== Rhodobacter capsulatus whole-cell proteome across copper-sufficient, copper-excess and copper-chelated growth ==

Rhodobacter capsulatus SB1003 was grown semi-aerobically on minimal medium under heterotrophic conditions. The medium held about 0.3 µM copper, which is optimal for growth, or was supplemented with either 5 µM copper or 5 mM bathocuproine sulfonate. Bathocuproine sulfonate is a membrane-impermeant chelator that binds Cu(I) and starves the cells of copper. Copper is a cofactor of respiratory enzymes such as the cbb3-type cytochrome c oxidase and nitrous-oxide reductase, and in excess it is toxic, so bacteria regulate both its uptake and its detoxification.

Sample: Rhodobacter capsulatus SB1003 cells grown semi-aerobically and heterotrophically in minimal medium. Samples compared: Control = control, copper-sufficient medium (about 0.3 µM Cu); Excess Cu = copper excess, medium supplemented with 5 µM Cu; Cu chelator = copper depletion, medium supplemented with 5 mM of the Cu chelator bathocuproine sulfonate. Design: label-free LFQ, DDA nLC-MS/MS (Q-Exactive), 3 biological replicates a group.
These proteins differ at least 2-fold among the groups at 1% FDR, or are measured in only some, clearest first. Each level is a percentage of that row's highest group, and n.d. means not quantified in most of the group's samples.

- RCAP_rcc00890 Twin-arginine translocation pathway signal protein | Control = <1, Excess Cu = <1, Cu chelator = 100
- RCAP_rcc02110 D5AV58_RHOCB Multicopper oxidase family protein | Control = <1, Excess Cu = 100, Cu chelator = n.d.
- RCAP_rcc02109 DUF411 domain-containing protein | Control = 1, Excess Cu = 100, Cu chelator = <1
- nosZ D5AVJ6_RHOCB Nitrous-oxide reductase | Control = 81, Excess Cu = 100, Cu chelator = 6
- cydA D5AQM0_RHOCB Cytochrome d ubiquinol oxidase, subunit I | Control = 19, Excess Cu = 15, Cu chelator = 100
- ccoP Cbb3-type cytochrome c oxidase subunit CcoP | Control = 100, Excess Cu = 84, Cu chelator = 17
- ccoO D5ARP5_RHOCB Cytochrome c oxidase, Cbb3-type, subunit II | Control = 100, Excess Cu = 67, Cu chelator = 18
- RCAP_rcc01932 D5AUN7_RHOCB Glycosyl transferase, family 4 | Control = 14, Excess Cu = 100, Cu chelator = n.d.
- RCAP_rcc03067 Imelysin-like domain-containing protein | Control = 73, Excess Cu = 100, Cu chelator = 33
- nosR D5AVJ7_RHOCB Nitrous-oxide reductase expression regulator NosR | Control = 35, Excess Cu = 53, Cu chelator = 100
- flgE D5AUZ3_RHOCB Flagellar hook protein FlgE | Control = 91, Excess Cu = 100, Cu chelator = 35
- ccoG D5ARP8_RHOCB Cytochrome c oxidase, Cbb3-type, accessory protein CcoG | Control = 100, Excess Cu = 92, Cu chelator = 47

A multicopper oxidase and the DUF411-domain protein encoded next to it are detected essentially only under copper excess, which fits the copper-inducible detoxification operon known in this bacterium; the oxidase was not detected with the chelator. The chelator lowers the cbb3 oxidase subunits CcoP, CcoO and CcoG and the copper enzyme nitrous-oxide reductase. Cytochrome bd ubiquinol oxidase subunit I, which needs no copper, rises instead, consistent with a switch to an alternative terminal oxidase when copper is scarce.